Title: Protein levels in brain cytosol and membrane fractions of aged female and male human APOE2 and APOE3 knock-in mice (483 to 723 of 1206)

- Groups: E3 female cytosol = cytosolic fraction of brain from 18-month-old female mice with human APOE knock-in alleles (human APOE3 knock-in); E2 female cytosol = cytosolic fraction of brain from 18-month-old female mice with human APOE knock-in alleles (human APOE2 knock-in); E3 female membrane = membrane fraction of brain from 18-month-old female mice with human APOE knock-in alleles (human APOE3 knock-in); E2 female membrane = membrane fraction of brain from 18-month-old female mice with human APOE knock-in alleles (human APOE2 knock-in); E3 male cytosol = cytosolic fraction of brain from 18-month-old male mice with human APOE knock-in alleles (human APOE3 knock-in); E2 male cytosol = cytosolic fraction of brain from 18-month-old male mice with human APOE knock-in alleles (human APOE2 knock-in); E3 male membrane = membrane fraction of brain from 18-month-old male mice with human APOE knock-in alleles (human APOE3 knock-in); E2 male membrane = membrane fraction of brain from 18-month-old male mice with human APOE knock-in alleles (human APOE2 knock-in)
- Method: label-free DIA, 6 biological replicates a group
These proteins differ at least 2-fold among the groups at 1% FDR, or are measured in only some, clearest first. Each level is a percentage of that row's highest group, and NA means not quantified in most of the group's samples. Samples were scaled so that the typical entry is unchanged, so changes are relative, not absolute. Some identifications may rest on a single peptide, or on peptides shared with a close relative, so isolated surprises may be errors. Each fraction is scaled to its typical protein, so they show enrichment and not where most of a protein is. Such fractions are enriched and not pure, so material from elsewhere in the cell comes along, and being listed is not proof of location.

gene name	protein	E3 female cytosol	E2 female cytosol	E3 female membrane	E2 female membrane	E3 male cytosol	E2 male cytosol	E3 male membrane	E2 male membrane
Capns1	Calpain small subunit 1	100	88	34	34	85	85	28	27
Acat1	Acetyl-CoA acetyltransferase, mitochondrial	31	30	96	100	36	38	76	80
Paics	Bifunctional phosphoribosylaminoimidazole carboxylase/phosphoribosylaminoimidazole succinocarboxamide synthetase	100	88	25	23	84	86	25	24
Slc8a2	Sodium/calcium exchanger 2	13	19	98	100	25	28	86	85
Epn1	Epsin-1	100	93	32	34	64	62	21	20
Acsl6	Long-chain-fatty-acid--CoA ligase 6	29	27	72	74	39	41	100	99
Gpr158	Metabotropic glycine receptor	16	21	100	96	27	31	76	76
Dld	Dihydrolipoyl dehydrogenase, mitochondrial	31	34	88	91	38	39	97	100
Tuba3a	Tubulin alpha-3 chain	100	92	67	66	64	67	30	29
Ccdc22	Coiled-coil domain-containing protein 22	98	100	62	58	91	88	31	31
Sf3b1	Splicing factor 3B subunit 1	23	18	58	58	27	27	93	100
Ktn1	Kinectin	12	13	36	35	39	35	100	97
Tom1	Target of Myb1 membrane trafficking protein	100	95	42	41	89	87	33	29
Dlg2	Disks large homolog 2	39	36	97	100	43	43	87	88
Ubap2l	Ubiquitin-associated protein 2-like	37	39	27	28	100	93	35	37
Negr1	Neuronal growth regulator 1	7	9	46	43	12	13	100	96
Ncam2	Neural cell adhesion molecule 2	18	24	99	98	32	42	95	100
Lasp1	LIM and SH3 domain protein 1	100	100	38	36	79	84	31	32
Rap1gap	Rap1 GTPase-activating protein 1	100	91	40	36	70	71	28	30
Rgs7	Regulator of G-protein signaling 7	42	45	100	99	30	34	86	82
Hnrnpll	Heterogeneous nuclear ribonucleoprotein L-like	100	88	20	23	99	96	43	44
Apex1	DNA repair nuclease/redox regulator APEX1	43	45	17	14	92	100	14	14
Cep170b	Centrosomal protein of 170 kDa protein B	26	25	93	92	32	32	96	100
Snrpd1	Small nuclear ribonucleoprotein Sm D1	10	9	44	51	25	25	100	87
Cplx1	Complexin-1	100	86	48	56	75	59	10	6
Ywhah	14-3-3 protein eta	100	92	31	29	42	33	20	17
Fkbp8	Peptidyl-prolyl cis-trans isomerase FKBP8	23	26	94	100	33	35	69	75
Gls	Glutaminase kidney isoform, mitochondrial	58	60	100	99	36	37	90	91
Ccdc177	Coiled-coil domain-containing protein 177	33	35	82	91	39	40	99	100
Sumo2	Small ubiquitin-related modifier 2	100	88	18	16	88	79	17	16
Naxe	NAD(P)H-hydrate epimerase	97	90	30	31	100	97	42	38
Slc32a1	Vesicular inhibitory amino acid transporter	21	24	100	76	40	42	85	81
Ap3m2	AP-3 complex subunit mu-2	67	68	38	36	93	100	43	43
Adcy5	Adenylate cyclase type 5	12	18	85	90	46	48	99	100
Synj1	Synaptojanin-1	89	89	54	51	96	100	36	35
Psmd12	26S proteasome non-ATPase regulatory subunit 12	100	88	40	34	52	47	14	15
Rab5c	Ras-related protein Rab-5C	15	15	96	100	17	19	68	68
Hnrnpa0	Heterogeneous nuclear ribonucleoprotein A0	33	31	73	75	44	39	98	100
Caskin1	Caskin-1	36	37	98	100	41	41	90	89
S100b	Protein S100-B	100	89	51	53	60	36	21	18
Ap1g1	AP-1 complex subunit gamma-1	96	100	48	45	99	93	40	36
Rad23b	UV excision repair protein RAD23 homolog B	100	95	17	19	53	56	24	25
Nipsnap2	Protein NipSnap homolog 2	36	41	100	91	31	27	95	87
Pabpc1	Polyadenylate-binding protein 1	98	100	38	40	92	96	36	35
Acsf2	Medium-chain acyl-CoA ligase ACSF2, mitochondrial	100	96	27	27	84	86	32	33
Add1	Alpha-adducin	37	40	99	99	29	30	99	100
Psmb6	Proteasome subunit beta type-6	96	100	17	18	68	66	15	16
Snap25	Synaptosomal-associated protein 25	19	25	94	100	30	24	87	91
Map2k4	Dual specificity mitogen-activated protein kinase kinase 4	100	97	25	26	55	60	18	18
Palm	Paralemmin-1	18	24	88	84	35	39	100	94
Stmn1	Stathmin	100	100	30	26	92	52	24	24
Pspc1	Paraspeckle component 1	34	32	89	100	37	34	83	83
Sptb	Spectrin beta chain, erythrocytic	31	33	100	100	34	35	89	90
Lap3	Cytosol aminopeptidase	100	91	33	32	92	98	47	45
Faah	Fatty-acid amide hydrolase 1	19	25	76	74	66	69	94	100
Lrrc57	Leucine-rich repeat-containing protein 57	28	31	71	84	35	32	100	95
Vamp1	Vesicle-associated membrane protein 1	24	28	100	86	22	21	62	61
Cops7a	COP9 signalosome complex subunit 7a	100	91	32	28	83	71	29	26
Rcn2	Reticulocalbin-2	91	100	72	66	23	18	56	43
Hspa4l	Heat shock 70 kDa protein 4L	100	88	38	37	87	87	40	41
Fxyd6	FXYD domain-containing ion transport regulator 6	6	12	100	82	17	17	66	56
Vps53	Vacuolar protein sorting-associated protein 53 homolog	50	50	44	44	99	100	28	28
Relch	RAB11-binding protein RELCH	85	81	45	43	100	100	33	33
Q8C3W1	Uncharacterized protein C1orf198 homolog	90	80	100	96	17	18	47	52
Grm3	Metabotropic glutamate receptor 3	18	23	67	69	30	40	100	97
Huwe1	E3 ubiquitin-protein ligase HUWE1	82	77	36	36	99	100	34	31
Eif3e	Eukaryotic translation initiation factor 3 subunit E	91	86	28	30	100	91	34	34
Oxr1	Oxidation resistance protein 1	72	65	27	25	100	95	38	37
Iqsec3	IQ motif and SEC7 domain-containing protein 3	22	21	51	58	16	17	98	100
Atp1a3	Sodium/potassium-transporting ATPase subunit alpha-3	20	24	100	100	33	48	91	93
Txn	Thioredoxin	100	86	22	24	26	25	10	9
Gdpd1	Lysophospholipase D GDPD1	21	21	100	95	34	32	60	65
Slc3a2	Amino acid transporter heavy chain SLC3A2	17	23	100	99	33	41	92	93
Pdk3	[Pyruvate dehydrogenase (acetyl-transferring)] kinase isozyme 3, mitochondrial	22	22	100	96	29	29	89	84
Slc1a4	Neutral amino acid transporter A	10	16	100	85	14	17	75	72
Nif3l1	NIF3-like protein 1	99	100	46	47	82	84	22	23
Acot11	Acyl-coenzyme A thioesterase 11	27	29	100	99	48	48	90	88
Arf5	ADP-ribosylation factor 5	93	100	26	26	41	43	8	7
Ddah2	Putative hydrolase DDAH2	100	94	40	29	71	76	32	28
Iars2	Isoleucine--tRNA ligase, mitochondrial	32	34	71	70	33	32	100	99
Mapk1	Mitogen-activated protein kinase 1	95	94	43	41	100	96	40	37
Htt	Huntingtin	77	71	31	30	100	95	25	26
Gsk3a	Glycogen synthase kinase-3 alpha	97	100	45	50	66	65	30	33
Mms19	MMS19 nucleotide excision repair protein homolog	42	40	15	14	100	95	36	39
Plpbp	Pyridoxal phosphate homeostasis protein	91	84	21	21	94	100	32	33
Psma2	Proteasome subunit alpha type-2	100	90	25	26	98	95	28	30
Gosr2	Golgi SNAP receptor complex member 2	7	7	87	100	16	13	26	24
Atp2b2	Plasma membrane calcium-transporting ATPase 2	14	22	100	99	31	38	86	85
Eif4e	Eukaryotic translation initiation factor 4E	100	88	34	34	59	58	26	25
Slc1a2	Excitatory amino acid transporter 2	17	24	100	96	21	24	44	40
Ppp1cc	Serine/threonine-protein phosphatase PP1-gamma catalytic subunit	24	20	44	34	34	31	85	100
Nos1	Nitric oxide synthase 1	87	90	47	47	100	93	23	27
Psmd4	26S proteasome non-ATPase regulatory subunit 4	100	95	33	35	95	94	29	32
Cab39	Calcium-binding protein 39	100	93	32	33	55	49	25	20
Atp2b4	Plasma membrane calcium-transporting ATPase 4	13	21	67	69	24	25	95	100
Aldh7a1	Alpha-aminoadipic semialdehyde dehydrogenase	89	85	33	31	100	99	45	44
Mark2	Serine/threonine-protein kinase MARK2	38	40	100	100	34	32	68	71
Camsap2	Calmodulin-regulated spectrin-associated protein 2	100	97	27	27	67	63	35	32
Atp6v1f	V-type proton ATPase subunit F	39	48	100	95	21	16	44	31
Atp2b1	Plasma membrane calcium-transporting ATPase 1	18	26	100	100	53	58	90	89
Hmgb1	High mobility group protein B1	100	90	23	25	76	72	25	24
Akr7a2	Aflatoxin B1 aldehyde reductase member 2	100	97	28	28	99	96	43	43
Cacna2d1	Voltage-dependent calcium channel subunit alpha-2/delta-1	26	27	99	100	36	46	77	80
Myh14	Myosin-14	21	21	44	43	14	15	98	100
Tsn	Translin	100	86	20	17	47	45	25	23
Rbmxl1	RNA binding motif protein, X-linked-like-1	20	24	63	66	19	15	93	100
Ogdh	2-oxoglutarate dehydrogenase complex component E1	39	39	93	92	38	39	100	99
Tf	Serotransferrin	87	100	27	27	82	75	30	27
Serpinb1a	Leukocyte elastase inhibitor A	39	37	16	16	89	100	16	16
Septin2	Septin-2	41	41	98	100	39	42	93	98
Myl12b	Myosin regulatory light chain 12B	40	40	100	90	36	33	56	51
Basp1	Brain acid soluble protein 1	16	19	71	73	14	12	100	89
Gad1	Glutamate decarboxylase 1	63	62	39	40	100	99	31	31
Tnpo3	Transportin-3	96	90	39	37	100	91	38	37
Ywhab	14-3-3 protein beta/alpha	100	87	27	26	80	51	28	23
Ggt7	Glutathione hydrolase 7	32	35	99	100	40	42	82	78
Eml2	Echinoderm microtubule-associated protein-like 2	100	88	28	23	59	58	23	23
Tmem35a	Novel acetylcholine receptor chaperone	25	27	92	100	30	38	94	91
Dnajc5	DnaJ homolog subfamily C member 5	23	32	100	89	34	36	97	97
Epb41l1	Band 4.1-like protein 1	100	91	59	59	79	81	38	37
Vps29	Vacuolar protein sorting-associated protein 29	49	47	29	31	92	100	37	40
Fasn	Fatty acid synthase	100	94	40	37	89	86	41	40
Homer3	Homer protein homolog 3	27	27	76	84	33	33	100	93
Pip4k2c	Phosphatidylinositol 5-phosphate 4-kinase type-2 gamma	82	75	22	25	100	94	23	19
Pura	Transcriptional activator protein Pur-alpha	100	95	31	29	85	91	44	51
Tbc1d24	TBC1 domain family member 24	100	87	33	29	62	58	31	30
Vps13a	Intermembrane lipid transfer protein VPS13A	75	78	100	97	26	24	90	89
Psmc2	26S proteasome regulatory subunit 7	100	94	37	37	91	94	32	30
Aars1	Alanine--tRNA ligase, cytoplasmic	100	96	29	28	81	81	33	34
Ube2o	(E3-independent) E2 ubiquitin-conjugating enzyme UBE2O	100	95	17	18	43	41	20	18
Plpp3	Phospholipid phosphatase 3	16	20	100	98	35	47	85	79
Eif2s1	Eukaryotic translation initiation factor 2 subunit 1	100	92	41	44	51	45	30	30
Pygm	Glycogen phosphorylase, muscle form	100	93	21	20	85	95	20	18
Sacm1l	Phosphatidylinositol-3-phosphatase SAC1	33	34	75	75	49	50	97	100
Cdk5	Cyclin-dependent kinase 5	100	94	40	35	87	84	29	29
Rasgrf2	Ras-specific guanine nucleotide-releasing factor 2	34	32	99	100	40	41	78	77
Ykt6	Synaptobrevin homolog YKT6	58	55	33	32	96	100	33	34
Ipo5	Importin-5	67	64	28	26	99	100	15	14
Ttc7b	Tetratricopeptide repeat protein 7B	14	19	95	100	33	34	79	77
Ncam1	Neural cell adhesion molecule 1	24	28	99	100	41	47	92	96
Rock2	Rho-associated protein kinase 2	99	100	73	72	81	82	35	32
Rdh11	Retinol dehydrogenase 11	25	27	63	59	47	49	98	100
Wipi2	WD repeat domain phosphoinositide-interacting protein 2	90	89	38	38	98	100	54	48
Calb1	Calbindin	100	86	53	49	89	64	25	19
Ptbp1	Polypyrimidine tract-binding protein 1	38	35	51	56	38	28	100	98
Ddx5	Probable ATP-dependent RNA helicase DDX5	17	16	99	100	33	31	80	87
Map2k2	Dual specificity mitogen-activated protein kinase kinase 2	55	53	17	18	100	90	18	14
Ncs1	Neuronal calcium sensor 1	31	34	93	100	38	37	88	86
Thy1	Thy-1 membrane glycoprotein	16	19	98	100	37	39	92	89
Kif21a	Kinesin-like protein KIF21A	100	98	42	41	90	98	35	34
Slc4a4	Electrogenic sodium bicarbonate cotransporter 1	19	25	100	91	39	44	95	89
Syt5	Synaptotagmin-5	18	23	71	56	13	15	93	100
Nptx1	Neuronal pentraxin-1	40	42	84	89	54	57	93	100
Hnrnpu	Heterogeneous nuclear ribonucleoprotein U	44	43	95	100	39	40	84	83
Slc6a11	Sodium- and chloride-dependent GABA transporter 3	13	21	100	87	41	53	96	93
Ddb1	DNA damage-binding protein 1	100	96	54	55	81	80	31	30
Slc27a4	Long-chain fatty acid transport protein 4	40	40	93	99	38	41	98	100
Camk2d	Calcium/calmodulin-dependent protein kinase type II subunit delta	18	22	100	100	30	29	51	50
Myh10	Myosin-10	46	46	98	100	42	42	85	87
Dync1li1	Cytoplasmic dynein 1 light intermediate chain 1	93	87	46	42	100	98	49	47
Cetn2	Centrin-2	67	66	34	31	100	96	50	43
Rack1	Small ribosomal subunit protein RACK1	100	98	42	45	91	95	31	30
Tmod2	Tropomodulin-2	45	47	98	99	34	24	100	96
Ca8	Carbonic anhydrase-related protein	90	84	34	32	100	96	22	20
Rab6a	Ras-related protein Rab-6A	100	100	65	74	25	24	38	36
Zfyve1	Zinc finger FYVE domain-containing protein 1	63	64	25	29	100	98	48	44
Septin8	Septin-8	32	31	100	97	31	34	78	75
Hadh	Hydroxyacyl-coenzyme A dehydrogenase, mitochondrial	84	83	21	20	93	100	40	39
Chmp4b	Charged multivesicular body protein 4b	38	43	94	100	34	18	65	53
Rufy3	Protein RUFY3	73	71	38	37	100	97	49	50
Rftn2	Raftlin-2	29	35	91	82	30	27	95	100
Slc7a10	Asc-type amino acid transporter 1	14	17	86	91	75	100	95	94
Stx1a	Syntaxin-1A	25	36	100	90	18	21	75	72
Kpna1	Importin subunit alpha-5	47	43	20	21	100	94	23	24
Myo18a	Unconventional myosin-XVIIIa	63	63	97	100	36	36	60	62
Snap91	Clathrin coat assembly protein AP180	70	73	36	33	96	100	40	40
Idh3g	Isocitrate dehydrogenase [NAD] subunit gamma 1, mitochondrial	27	24	100	99	28	29	87	92
Snrpd3	Small nuclear ribonucleoprotein Sm D3	37	40	93	100	35	28	83	83
Psmc3	26S proteasome regulatory subunit 6A	100	93	36	35	79	82	39	39
Sf3b3	Splicing factor 3B subunit 3	39	41	59	54	33	34	95	100
Rps18	Small ribosomal subunit protein uS13	86	82	58	55	100	90	39	41
Endod1	Endonuclease domain-containing 1 protein	45	44	100	98	45	47	83	87
Hspa9	Stress-70 protein, mitochondrial	45	46	87	91	45	46	95	100
Tubal3	Tubulin alpha chain-like 3	13	13	13	15	100	89	37	36
Sirpa	Tyrosine-protein phosphatase non-receptor type substrate 1	16	28	100	86	37	41	71	71
Cdipt	CDP-diacylglycerol--inositol 3-phosphatidyltransferase	33	34	100	82	40	42	82	76
Hagh	Hydroxyacylglutathione hydrolase, mitochondrial	89	89	19	19	99	100	37	36
Hnrnpd	Heterogeneous nuclear ribonucleoprotein D0	53	49	96	100	40	36	80	85
Rab3b	Ras-related protein Rab-3B	34	39	100	92	55	57	77	84
Cds2	Phosphatidate cytidylyltransferase 2	19	21	42	39	33	36	100	93
Hapln1	Hyaluronan and proteoglycan link protein 1	65	69	20	29	80	80	92	100
Bsg	Basigin	12	16	75	67	29	33	100	99
Chl1	Neural cell adhesion molecule L1-like protein	37	38	100	98	87	88	42	41
Rab10	Ras-related protein Rab-10	39	42	87	78	70	68	100	100
Rrbp1	Ribosome-binding protein 1	27	29	55	50	38	37	100	97
Rap2a	Ras-related protein Rap-2a	42	55	95	100	22	21	91	100
Sgta	Small glutamine-rich tetratricopeptide repeat-containing protein alpha	100	88	34	31	95	83	49	45
Tubb6	Tubulin beta-6 chain	100	96	40	40	67	76	28	30
Nf1	Neurofibromin	29	28	42	42	99	100	59	60
Rpl15	Large ribosomal subunit protein eL15	65	61	27	28	100	98	50	56
Ecpas	Proteasome adapter and scaffold protein ECM29	68	63	21	22	100	95	20	20
Pip4k2b	Phosphatidylinositol 5-phosphate 4-kinase type-2 beta	100	86	55	57	68	67	22	21
Atp6v1g2	V-type proton ATPase subunit G 2	18	24	87	100	20	20	79	49
Ppp2r2a	Serine/threonine-protein phosphatase 2A 55 kDa regulatory subunit B alpha isoform	100	97	76	75	93	91	43	39
Wasf1	Actin-binding protein WASF1	43	45	98	100	71	80	99	100
Eipr1	EARP and GARP complex-interacting protein 1	100	94	53	53	73	78	39	39
Sec22b	Vesicle-trafficking protein SEC22b	40	45	97	100	35	37	67	68
Stim1	Stromal interaction molecule 1	34	34	84	83	55	62	100	100
Wdr1	WD repeat-containing protein 1	99	100	36	35	66	61	30	29
Cask	Peripheral plasma membrane protein CASK	27	26	98	100	33	36	49	46
Cnrip1	CB1 cannabinoid receptor-interacting protein 1	93	88	31	29	100	100	66	65
Dnm1l	Dynamin-1-like protein	100	100	40	41	94	98	39	38
Ftl1	Ferritin light chain 1	90	100	27	27	73	54	23	19
Rbm14	RNA-binding protein 14	40	33	100	99	43	41	88	93
Grhpr	Glyoxylate reductase/hydroxypyruvate reductase	100	85	45	40	36	37	17	16
Camk2b	Calcium/calmodulin-dependent protein kinase type II subunit beta	22	25	84	87	30	31	96	100
Rph3a	Rabphilin-3A	32	34	88	85	57	60	99	100
Agap2	Arf-GAP with GTPase, ANK repeat and PH domain-containing protein 2	29	31	89	92	53	56	100	100
Exoc6b	Exocyst complex component 6B	35	44	100	99	22	20	94	89
Cirbp	Cold-inducible RNA-binding protein	26	26	66	61	52	49	94	100
Sub1	Activated RNA polymerase II transcriptional coactivator p15	99	100	44	35	43	39	31	29
Tcp1	T-complex protein 1 subunit alpha	100	97	50	53	78	76	46	44
Ank1	Ankyrin-1	12	14	35	36	19	21	100	100
Ccdc47	PAT complex subunit CCDC47	15	21	100	99	75	96	88	92
Tom1l2	TOM1-like protein 2	98	99	56	55	97	100	36	34
Dnajb2	DnaJ homolog subfamily B member 2	27	25	83	81	32	35	90	100
Sh3bgrl3	SH3 domain-binding glutamic acid-rich-like protein 3	95	100	21	32	68	62	48	42
Cct6a	T-complex protein 1 subunit zeta	73	69	42	43	100	96	70	69
Atp2a1	Sarcoplasmic/endoplasmic reticulum calcium ATPase 1	24	27	96	100	42	40	90	92
Exoc4	Exocyst complex component 4	26	26	52	49	100	90	48	50
Cst3	Cystatin-C	79	84	15	20	81	100	29	32
Pde2a	cGMP-dependent 3',5'-cyclic phosphodiesterase	9	10	32	31	11	11	100	98
Slc8a1	Sodium/calcium exchanger 1	22	29	100	95	23	24	78	81
Psap	Prosaposin	25	26	98	100	31	24	76	66
Rps19	Small ribosomal subunit protein eS19	100	91	55	50	94	85	26	28
Dync1i1	Cytoplasmic dynein 1 intermediate chain 1	100	92	45	42	87	95	33	35
Atp1b2	Sodium/potassium-transporting ATPase subunit beta-2	23	26	99	100	40	47	81	80
Lrpprc	Leucine-rich PPR motif-containing protein, mitochondrial	45	43	100	98	30	29	62	67
Rps15	Small ribosomal subunit protein uS19	59	53	30	32	98	100	24	23
Nmt1	Glycylpeptide N-tetradecanoyltransferase 1	72	68	20	18	100	100	30	30
Tubb2a	Tubulin beta-2A chain	100	99	44	47	82	77	36	37